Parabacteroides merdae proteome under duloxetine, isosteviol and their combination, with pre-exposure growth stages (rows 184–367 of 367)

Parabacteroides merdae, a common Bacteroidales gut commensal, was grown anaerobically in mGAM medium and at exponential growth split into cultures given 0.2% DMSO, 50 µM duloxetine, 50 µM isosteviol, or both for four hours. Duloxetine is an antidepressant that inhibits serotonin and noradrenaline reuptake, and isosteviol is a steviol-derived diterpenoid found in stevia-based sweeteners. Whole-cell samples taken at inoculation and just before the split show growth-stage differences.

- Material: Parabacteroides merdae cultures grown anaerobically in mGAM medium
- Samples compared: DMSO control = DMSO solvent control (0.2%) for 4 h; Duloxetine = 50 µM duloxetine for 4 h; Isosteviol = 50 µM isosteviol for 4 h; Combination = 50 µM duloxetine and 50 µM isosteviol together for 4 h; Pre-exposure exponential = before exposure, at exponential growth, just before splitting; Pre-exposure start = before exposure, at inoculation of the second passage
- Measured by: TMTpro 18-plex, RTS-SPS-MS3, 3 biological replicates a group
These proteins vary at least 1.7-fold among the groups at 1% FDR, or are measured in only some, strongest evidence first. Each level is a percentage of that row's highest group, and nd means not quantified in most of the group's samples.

| gene name | accession | protein | DMSO control | Duloxetine | Isosteviol | Combination | Pre-exposure exponential | Pre-exposure start |
| --- | --- | --- | --- | --- | --- | --- | --- | --- |
| PARMER_02583 | A7AGN5 | PepSY domain-containing protein | 47 | 63 | 49 | 70 | 84 | 100 |
| aspD | A7AGM3 | Aminotransferase | 78 | 100 | 47 | 61 | 59 | 73 |
| dnaA | A7AD47 | Chromosomal replication initiator protein DnaA | 56 | 57 | 53 | 47 | 100 | 73 |
| PARMER_04387 | A7ALQ3 | Uncharacterized protein | 51 | 52 | 68 | 70 | 60 | 100 |
| hppA | A7AD83 | Putative K(+)-stimulated pyrophosphate-energized sodium pump | 86 | 84 | 100 | 99 | 52 | 70 |
| PARMER_00206 | A7AA06 | Glycosyl hydrolase family 2, sugar binding domain protein | 100 | 86 | 96 | 86 | 61 | 52 |
| PARMER_00397 | A7AAJ4 | AP endonuclease, family 2 | 100 | 94 | 92 | 86 | 55 | 48 |
| PARMER_04230 | A7ALA4 | Glycosyl hydrolase, family 43 | 99 | 100 | 89 | 98 | 70 | 51 |
| PARMER_00272 | A7AA72 | Dipeptidase | 99 | 98 | 100 | 91 | 72 | 52 |
| PARMER_00171 | A7A9X1 | Arylsulfatase | 89 | 93 | 100 | 99 | 60 | 42 |
| PARMER_01642 | A7AE05 | Peptidase, S9A/B/C family, catalytic domain protein | 97 | 84 | 100 | 89 | 65 | 52 |
| PARMER_00923 | A7AC15 | Tetratricopeptide repeat protein | 100 | 95 | 96 | 93 | 71 | 52 |
| PARMER_00289 | A7AA89 | F5/8 type C domain protein | 100 | 100 | 94 | 98 | 59 | 54 |
| PARMER_02904 | A7AHK2 | TonB-linked outer membrane protein, SusC/RagA family | 82 | 76 | 100 | 93 | 50 | 50 |
| PARMER_03353 | A7AIU6 | Glycoside hydrolase family 65 | 100 | 97 | 76 | 76 | 51 | 68 |
| PARMER_04366 | A7ALN2 | Aminotransferase, class I/II | 35 | 36 | 39 | 43 | 59 | 100 |
| PARMER_04053 | A7AKT0 | TonB-linked outer membrane protein, SusC/RagA family | 93 | 82 | 100 | 88 | 71 | 52 |
| PARMER_01381 | A7ADA9 | Tetracycline resistance protein TetQ | 100 | 96 | 97 | 91 | 52 | 74 |
| PARMER_00928 | A7AC20 | beta-galactosidase | 99 | 90 | 100 | 93 | 80 | 52 |
| truB | A7AJT6 | tRNA pseudouridine synthase B | 54 | 55 | 55 | 52 | 82 | 100 |
| PARMER_00265 | A7AA66 | Tyrosine specific protein phosphatases domain-containing protein | 68 | 77 | 87 | 100 | 69 | 51 |
| PARMER_02858 | A7AHF7 | DUF4493 domain-containing protein | 77 | 53 | 83 | 56 | 100 | 87 |
| PARMER_01635 | A7ADZ8 | Putative N-acetylneuraminate lyase | 100 | 90 | 90 | 80 | 91 | 52 |
| PARMER_02220 | A7AFN0 | Peptidase, S9A/B/C family, catalytic domain protein | 92 | 89 | 92 | 91 | 100 | 52 |
| PARMER_03313 | A7AIQ6 | LysM domain protein | 74 | 65 | 60 | 51 | 100 | 73 |
| PARMER_02797 | A7AH96 | Tat pathway signal sequence domain protein | 96 | 90 | 100 | 95 | 59 | 54 |
| PARMER_00415 | A7AAL2 | Inositol-3-phosphate synthase | 52 | 55 | 100 | 92 | 67 | 63 |
| PARMER_00595 | A7AB41 | SusD family protein | 100 | 98 | 89 | 84 | 51 | 68 |
| PARMER_02522 | A7AGH7 | Uncharacterized protein | 97 | 91 | 100 | 97 | 74 | 52 |
| PARMER_03242 | A7AII6 | Stress responsive A/B barrel domain protein | 85 | 93 | 88 | 100 | 66 | 50 |
| PARMER_04145 | A7AL21 | DUF1680 family protein | 97 | 98 | 97 | 100 | 65 | 54 |
| PARMER_04052 | A7AKS9 | SusD family protein | 95 | 86 | 100 | 91 | 73 | 53 |
| PARMER_03582 | A7AJH0 | Efflux transporter, outer membrane factor lipoprotein, NodT family | 43 | 45 | 53 | 50 | 90 | 100 |
| PARMER_01270 | A7AD03 | Phosphatidylcholine 1-acylhydrolase | 66 | 65 | 94 | 100 | 42 | 47 |
| PARMER_03220 | A7AIG4 | SusD family protein | 100 | 65 | 82 | 58 | 48 | 49 |
| PARMER_03385 | A7AIX8 | TonB-linked outer membrane protein, SusC/RagA family | 92 | 54 | 100 | 61 | 76 | 100 |
| PARMER_03011 | A7AHV8 | Glycosyl hydrolase, family 88 | 100 | 89 | 91 | 95 | 69 | 46 |
| PARMER_02005 | A7AF15 | Efflux transporter, outer membrane factor lipoprotein, NodT family | 45 | 47 | 94 | 100 | 98 | 99 |
| PARMER_03531 | A7AJC2 | Tat pathway signal sequence domain protein | 100 | 96 | 94 | 89 | 67 | 54 |
| mtgA | A7AAN6 | Biosynthetic peptidoglycan transglycosylase | 34 | 68 | 43 | 87 | 41 | 100 |
| PARMER_03878 | A7AKA9 | Tetratricopeptide repeat protein | 100 | 96 | 97 | 95 | 76 | 54 |
| PARMER_00101 | A7A9Q1 | 6-bladed beta-propeller | 100 | 95 | 99 | 93 | 64 | 47 |
| PARMER_02338 | A7AFZ5 | DUF368 domain-containing protein | 37 | 62 | 90 | 100 | 61 | 68 |
| PARMER_02491 | A7AGE6 | Peptidase, M28 family | 100 | 97 | 98 | 98 | 76 | 50 |
| PARMER_01015 | A7ACA2 | Efflux transporter, RND family, MFP subunit | 55 | 67 | 61 | 74 | 97 | 100 |
| PARMER_00592 | A7AB38 | Dipeptidase | 100 | 100 | 85 | 77 | 59 | 56 |
| PARMER_02905 | A7AHK3 | SusD family protein | 83 | 83 | 97 | 100 | 55 | 52 |
| PARMER_04014 | A7AKP1 | Uncharacterized protein | 46 | 51 | 100 | 91 | 71 | 89 |
| PARMER_00689 | A7ABD4 | Tat pathway signal sequence domain protein | 96 | 100 | 82 | 85 | 64 | 53 |
| PARMER_01023 | A7ACB0 | Glycosyl hydrolase, family 31 | 100 | 95 | 75 | 69 | 54 | 69 |
| PARMER_01017 | A7ACA4 | Efflux transporter, outer membrane factor lipoprotein, NodT family | 40 | 44 | 48 | 57 | 76 | 100 |
| PARMER_01953 | A7AEW3 | ATP-grasp domain protein | 55 | 52 | 57 | 55 | 78 | 100 |
| PARMER_02198 | A7AFK8 | DUF4925 domain-containing protein | 78 | 86 | 90 | 100 | 64 | 51 |
| PARMER_03348 | A7AIU1 | TIGR02436 family protein | 47 | 57 | 53 | 57 | 100 | 93 |
| PARMER_00869 | A7ABW1 | TonB-linked outer membrane protein, SusC/RagA family | 89 | 82 | 100 | 96 | 54 | 63 |
| PARMER_02209 | A7AFL9 | O-GlcNAcase BT_4395 | 100 | 99 | 100 | 100 | 97 | 55 |
| PARMER_00209 | A7AA09 | SusD family protein | 98 | 56 | 100 | 60 | 73 | 93 |
| PARMER_03483 | A7AJ76 | Tat pathway signal sequence domain protein | 91 | 85 | 100 | 94 | 75 | 54 |
| PARMER_04140 | A7AL16 | SusD family protein | 86 | 74 | 100 | 93 | 56 | 55 |
| PARMER_00413 | A7AAL0 | RRM domain-containing protein | 58 | 60 | 58 | 59 | 100 | 95 |
| PARMER_01540 | A7ADQ7 | TonB-dependent receptor | 72 | 57 | 64 | 57 | 93 | 100 |
| PARMER_02726 | A7AH27 | Tat pathway signal sequence domain protein | 100 | 96 | 99 | 90 | 60 | 57 |
| rpsU | A7AD75 | 30S ribosomal protein S21 | 66 | 90 | 95 | 100 | 62 | 41 |
| PARMER_00182 | A7A9Y2 | SusD family protein | 100 | 86 | 98 | 91 | 75 | 46 |
| PARMER_00528 | A7AAX5 | SusD family protein | 88 | 78 | 100 | 87 | 70 | 49 |
| PARMER_01993 | A7AF03 | Uncharacterized protein | 69 | 69 | 62 | 64 | 100 | 42 |
| PARMER_01951 | A7AEW1 | DegT/DnrJ/EryC1/StrS aminotransferase family protein | 60 | 59 | 63 | 57 | 87 | 100 |
| PARMER_03207 | A7AIF1 | Periplasmic protein | 59 | 39 | 53 | 44 | 66 | 100 |
| PARMER_01572 | A7ADT6 | Sigma factor regulatory protein, FecR/PupR family | 92 | 81 | 100 | 86 | 55 | 67 |
| PARMER_03213 | A7AIF7 | Glycosyl hydrolase, family 88 | 100 | 81 | 98 | 82 | 55 | 47 |
| PARMER_04022 | A7AKP9 | S4 domain protein | 57 | 61 | 59 | 59 | 100 | 96 |
| PARMER_00863 | A7ABV5 | Peptidase M15A C-terminal domain-containing protein | 95 | 98 | 90 | 100 | 95 | 56 |
| PARMER_00326 | A7AAC6 | BNR/Asp-box repeat protein | 100 | 96 | 86 | 98 | 69 | 56 |
| PARMER_01221 | A7ACV4 | UDP-N-acetylglucosamine 2-epimerase | 56 | 63 | 58 | 58 | 63 | 100 |
| PARMER_01601 | A7ADW5 | Uncharacterized protein | 55 | 45 | 68 | 70 | 100 | 84 |
| aspT | A7AGM2 | Aspartate-alanine antiporter | 75 | 100 | 48 | 60 | 50 | 67 |
| PARMER_01936 | A7AEU6 | protein-tyrosine-phosphatase | 60 | 55 | 68 | 65 | 99 | 100 |
| PARMER_02696 | A7AGZ7 | Arylsulfatase | 100 | 100 | 93 | 97 | 58 | 57 |
| PARMER_02736 | A7AH37 | Hydrolase, TatD family | 57 | 58 | 57 | 53 | 99 | 100 |
| PARMER_03022 | A7AHW9 | DUF5032 domain-containing protein | 86 | 98 | 85 | 100 | 70 | 57 |
| PARMER_00327 | A7AAC7 | Glycosyl hydrolase family 20, catalytic domain protein | 92 | 100 | 84 | 96 | 70 | 57 |
| PARMER_02740 | A7AH40 | alpha-L-rhamnosidase | 100 | 85 | 89 | 75 | 48 | 48 |
| PARMER_00700 | A7ABE2 | TonB-linked outer membrane protein, SusC/RagA family | 95 | 82 | 100 | 90 | 60 | 57 |
| PARMER_03029 | A7AHX6 | Outer membrane protein beta-barrel domain-containing protein | 88 | 91 | 92 | 93 | 100 | 54 |
| PARMER_02501 | A7AGF6 | SusD-like N-terminal domain-containing protein | 87 | 100 | 52 | 63 | 53 | 60 |
| PARMER_01290 | A7AD23 | Ferredoxin | 97 | 91 | 100 | 91 | 57 | 74 |
| PARMER_02429 | A7AG84 | CorA-like protein | 54 | 88 | 59 | 100 | 61 | 59 |
| PARMER_00701 | A7ABE3 | SusD family protein | 94 | 82 | 100 | 85 | 64 | 57 |
| PARMER_03509 | A7AJA0 | Ser/Thr phosphatase family protein | 100 | 99 | 96 | 93 | 63 | 56 |
| PARMER_03642 | A7AJM9 | Putative glutamate/gamma-aminobutyrate antiporter | 81 | 100 | 51 | 67 | 64 | 92 |
| PARMER_00695 | A7ABD7 | TonB-dependent receptor | 100 | 87 | 88 | 82 | 69 | 54 |
| PARMER_02502 | A7AGF7 | SusD/RagB family nutrient-binding outer membrane lipoprotein | 88 | 100 | 54 | 65 | 54 | 63 |
| PARMER_00530 | A7AAX7 | SusD family protein | 93 | 79 | 100 | 92 | 62 | 46 |
| PARMER_02040 | A7AF50 | Uncharacterized protein | 86 | 97 | 94 | 100 | 51 | 48 |
| PARMER_00074 | A7A9M4 | Putative fructan beta-fructosidase | 100 | 98 | 93 | 98 | 84 | 52 |
| PARMER_01004 | A7AC92 | Redoxin family protein | 90 | 94 | 92 | 100 | 65 | 55 |
| PARMER_04213 | A7AL88 | Peptidase, S41 family | 94 | 95 | 90 | 100 | 63 | 55 |
| PARMER_04055 | A7AKT2 | TonB-linked outer membrane protein, SusC/RagA family | 97 | 89 | 100 | 86 | 81 | 58 |
| PARMER_00395 | A7AAJ2 | PBS lyase HEAT-like repeat protein | 95 | 93 | 100 | 93 | 67 | 55 |
| PARMER_03913 | A7AKE2 | Outer membrane protein beta-barrel domain-containing protein | 85 | 100 | 82 | 98 | 75 | 50 |
| PARMER_04123 | A7AKZ9 | Glycosyl hydrolase family 2, sugar binding domain protein | 89 | 73 | 100 | 78 | 58 | 64 |
| PARMER_02500 | A7AGF5 | TonB-linked outer membrane protein, SusC/RagA family | 88 | 100 | 54 | 64 | 57 | 61 |
| PARMER_01228 | A7ACW1 | Sigma-54 interaction domain protein | 54 | 65 | 57 | 59 | 66 | 100 |
| PARMER_01879 | A7AEN9 | Outer membrane efflux protein | 46 | 48 | 68 | 82 | 72 | 100 |
| rpsT | A7ADR4 | 30S ribosomal protein S20 | 43 | 59 | 97 | 100 | 59 | 60 |
| PARMER_01273 | A7AD06 | Peptidase, M48 family | 100 | 88 | 86 | 79 | 65 | 57 |
| PARMER_02714 | A7AH15 | Tat pathway signal sequence domain protein | 100 | 73 | 100 | 72 | 55 | 75 |
| PARMER_03867 | A7AK98 | TonB-linked outer membrane protein, SusC/RagA family | 88 | 89 | 96 | 100 | 93 | 56 |
| PARMER_02996 | A7AHU4 | Uncharacterized protein | 85 | 100 | 60 | 75 | 56 | 69 |
| PARMER_01482 | A7ADK2 | TonB-linked outer membrane protein, SusC/RagA family | 100 | 84 | 99 | 86 | 59 | 55 |
| PARMER_02587 | A7AGN9 | NigD-like C-terminal beta sandwich domain-containing protein | 83 | 100 | 56 | 69 | 60 | 83 |
| dps | A7AFI5 | DNA protection during starvation protein | 95 | 98 | 100 | 100 | 35 | 26 |
| PARMER_01943 | A7AEV3 | DNA helicase | 50 | 57 | 51 | 59 | 100 | 73 |
| PARMER_00362 | A7AAG1 | Carboxypeptidase-like regulatory domain-containing protein | 90 | 88 | 97 | 100 | 48 | 56 |
| PARMER_04412 | A7ALS8 | Hydrogenase, Fe-only | 92 | 92 | 100 | 98 | 59 | 44 |
| PARMER_02941 | A7AHN9 | RND efflux pump membrane fusion protein barrel-sandwich domain-containing protein | 79 | 100 | 56 | 73 | 53 | 64 |
| PARMER_02359 | A7AG16 | DUF3795 domain-containing protein | 72 | 76 | 96 | 100 | 57 | 68 |
| PARMER_04378 | A7ALP4 | Transcriptional regulator | 51 | 61 | 52 | 54 | 100 | 96 |
| PARMER_01907 | A7AER7 | Alpha-L-rhamnosidase N-terminal domain protein | 95 | 100 | 92 | 97 | 73 | 55 |
| PARMER_01562 | A7ADS6 | Glycosyl hydrolase family 20, catalytic domain protein | 94 | 91 | 90 | 100 | 64 | 54 |
| PARMER_00050 | A7A9K1 | Oxidoreductase, short chain dehydrogenase/reductase family protein | 86 | 88 | 96 | 100 | 60 | 55 |
| PARMER_00432 | A7AAM9 | Lipoprotein | 44 | 46 | 44 | 48 | 100 | 58 |
| PARMER_02803 | A7AHA2 | Phosphate transporter | 47 | 38 | 60 | 45 | 80 | 100 |
| PARMER_02629 | A7AGT1 | UDP-N-acetylglucosamine 2-epimerase | 59 | 57 | 62 | 56 | 61 | 100 |
| PARMER_03202 | A7AIE7 | Outer membrane efflux protein | 100 | 86 | 96 | 92 | 64 | 58 |
| PARMER_03383 | A7AIX6 | Gram-positive signal peptide protein, YSIRK family | 92 | 58 | 100 | 60 | 55 | 69 |
| PARMER_00959 | A7AC49 | DUF1232 domain-containing protein | 66 | 50 | 100 | 82 | 87 | 61 |
| PARMER_03939 | A7AKG8 | Bacterial transferase hexapeptide repeat protein | 78 | 96 | 56 | 78 | 83 | 100 |
| PARMER_00057 | A7A9K8 | Mobilization protein | 98 | 91 | 53 | 58 | 100 | 40 |
| PARMER_03911 | A7AKE0 | Uncharacterized protein | 96 | 100 | 77 | 77 | 49 | 61 |
| PARMER_01859 | A7AEL8 | Uncharacterized protein | 68 | 100 | 60 | 99 | 60 | 55 |
| PARMER_02529 | A7AGI4 | Efflux transporter, RND family, MFP subunit | 83 | 100 | 54 | 62 | 65 | 86 |
| PARMER_02756 | A7AH56 | Putative iron-sulfur cluster-binding protein | 68 | 60 | 63 | 51 | 100 | 97 |
| PARMER_00282 | A7AA82 | Glycosyl hydrolase family 2, sugar binding domain protein | 85 | 96 | 100 | 99 | 73 | 53 |
| PARMER_01310 | A7AD43 | DUF6383 domain-containing protein | 88 | 89 | 88 | 100 | 87 | 53 |
| nrdD | A7A9G6 | Anaerobic ribonucleoside-triphosphate reductase | 87 | 100 | 78 | 85 | 67 | 56 |
| PARMER_02940 | A7AHN8 | Outer membrane efflux protein | 89 | 100 | 65 | 82 | 54 | 73 |
| PARMER_03836 | A7AK69 | AsmA-like C-terminal domain-containing protein | 72 | 100 | 83 | 85 | 44 | 44 |
| dprA | A7A9Q6 | DNA protecting protein DprA | 55 | 57 | 60 | 68 | 100 | 96 |
| PARMER_03386 | A7AIX9 | Sigma factor regulatory protein, FecR/PupR family | 90 | 94 | 86 | 100 | 54 | 81 |
| PARMER_00333 | A7AAD3 | Uncharacterized protein | 100 | 100 | 100 | 97 | 56 | 65 |
| PARMER_02935 | A7AHN3 | Uncharacterized protein | 91 | 100 | 90 | 94 | 61 | 53 |
| PARMER_02718 | A7AH19 | Sigma factor regulatory protein, FecR/PupR family | 86 | 84 | 100 | 99 | 48 | 54 |
| PARMER_00703 | A7ABE5 | FAD dependent oxidoreductase | 79 | 62 | 100 | 76 | 48 | 28 |
| PARMER_04124 | A7AL00 | Glycosyl hydrolase, family 43 | 89 | 76 | 100 | 88 | 57 | 66 |
| PARMER_00141 | A7A9U1 | WD40-like protein | 81 | 79 | 72 | 62 | 100 | 43 |
| rpmI | A7AAS8 | 50S ribosomal protein L35 | 63 | 76 | 99 | 100 | 79 | 52 |
| PARMER_01853 | A7AEL3 | Lactate/malate dehydrogenase, NAD binding domain protein | 74 | 75 | 76 | 73 | 56 | 100 |
| PARMER_01602 | A7ADW6 | Major fimbrial subunit protein N-terminal domain-containing protein | 44 | 59 | 51 | 65 | 100 | 88 |
| PARMER_03827 | A7AK60 | Tat pathway signal sequence domain protein | 98 | 100 | 98 | 92 | 57 | 56 |
| PARMER_04360 | A7ALM6 | Glycoside hydrolase family 127 protein | 91 | 83 | 84 | 100 | 51 | 52 |
| atpE | A7A9H1 | ATP synthase subunit c | 47 | 57 | 68 | 100 | 59 | 68 |
| PARMER_02032 | A7AF42 | Phage major tail protein, phi13 family | 92 | 100 | 95 | 98 | 57 | 60 |
| PARMER_03940 | A7AKG9 | Glycosyltransferase, WecB/TagA/CpsF family | 75 | 84 | 57 | 68 | 75 | 100 |
| PARMER_02302 | A7AFW1 | DUF3943 domain-containing protein | 60 | 63 | 89 | 100 | 57 | 68 |
| PARMER_02800 | A7AH99 | TonB-linked outer membrane protein, SusC/RagA family | 100 | 59 | 94 | 60 | 53 | 53 |
| PARMER_03176 | A7AIC1 | DUF1573 domain-containing protein | 99 | 88 | 95 | 100 | 76 | 55 |
| PARMER_00255 | A7AA55 | Efflux ABC transporter, permease protein | 93 | 100 | 95 | 97 | 74 | 45 |
| PARMER_00529 | A7AAX6 | TonB-linked outer membrane protein, SusC/RagA family | 95 | 74 | 100 | 77 | 70 | 56 |
| PARMER_01146 | A7ACM9 | Outer membrane protein beta-barrel domain-containing protein | 54 | 61 | 67 | 93 | 78 | 100 |
| PARMER_03677 | A7AJR0 | Lipoprotein | 94 | 92 | 92 | 100 | 60 | 53 |
| PARMER_02606 | A7AGQ8 | Polymerase nucleotidyl transferase domain-containing protein | 53 | 63 | 74 | 100 | 55 | 57 |
| PARMER_00844 | A7ABT6 | TonB-linked outer membrane protein, SusC/RagA family | 95 | 75 | 100 | 77 | 70 | 57 |
| PARMER_03619 | A7AJK6 | Outer membrane protein beta-barrel domain-containing protein | 49 | 53 | 61 | 62 | 50 | 100 |
| PARMER_01599 | A7ADW3 | Major fimbrial subunit protein N-terminal domain-containing protein | 53 | 65 | 73 | 61 | 100 | 88 |
| PARMER_00761 | A7ABK3 | TonB-dependent receptor plug domain protein | 68 | 82 | 87 | 100 | 93 | 52 |
| PARMER_03595 | A7AJI3 | Fibronectin type-III domain-containing protein | 96 | 94 | 98 | 100 | 96 | 56 |
| PARMER_00861 | A7ABV3 | Plasmid stabilization system protein, RelE/ParE family | 77 | 66 | 64 | 54 | 100 | 98 |
| PARMER_00405 | A7AAK2 | SusD family protein | 77 | 71 | 100 | 85 | 56 | 64 |
| PARMER_04233 | A7ALA7 | Acetyltransferase, GNAT family | 73 | 76 | 65 | 71 | 100 | 55 |
| PARMER_03936 | A7AKG5 | Glycosyltransferase, group 1 family protein | 68 | 100 | 48 | 66 | 65 | 80 |
| PARMER_01882 | A7AEP2 | Endonuclease | 55 | 58 | 85 | 100 | 99 | 82 |
| PARMER_00994 | A7AC84 | Bacterial capsule synthesis protein | 70 | 55 | 64 | 63 | 100 | 57 |
| PARMER_00169 | A7A9W9 | SusD family protein | 100 | 81 | 99 | 79 | 56 | 58 |
| PARMER_01678 | A7AE41 | Uncharacterized protein | 100 | 80 | 98 | 71 | 75 | 45 |
| PARMER_02365 | A7AG22 | Outer membrane protein beta-barrel domain-containing protein | 54 | 55 | 63 | 69 | 65 | 100 |
| PARMER_02722 | A7AH23 | Tetratricopeptide repeat protein | 80 | 66 | 100 | 66 | 56 | 52 |
| PARMER_01493 | A7ADL3 | Sigma factor regulatory protein, FecR/PupR family | 59 | 69 | 62 | 100 | 57 | 59 |
| PARMER_01665 | A7AE28 | Outer membrane insertion signal domain protein | 92 | 100 | 63 | 47 | 86 | 75 |
| PARMER_01438 | A7ADG1 | Uncharacterized protein | 64 | 79 | 55 | 90 | 100 | 73 |
| PARMER_02405 | A7AG60 | SusD family protein | 89 | 68 | 100 | 94 | 46 | 56 |
| PARMER_02468 | A7AGC3 | ABC transporter, ATP-binding protein | 57 | 65 | 100 | 78 | 76 | 60 |
| PARMER_04357 | A7ALM3 | Sigma factor regulatory protein, FecR/PupR family | 100 | 97 | 72 | 67 | 74 | 57 |
| PARMER_00760 | A7ABK2 | DUF4374 domain-containing protein | 71 | 97 | 80 | 85 | 100 | 56 |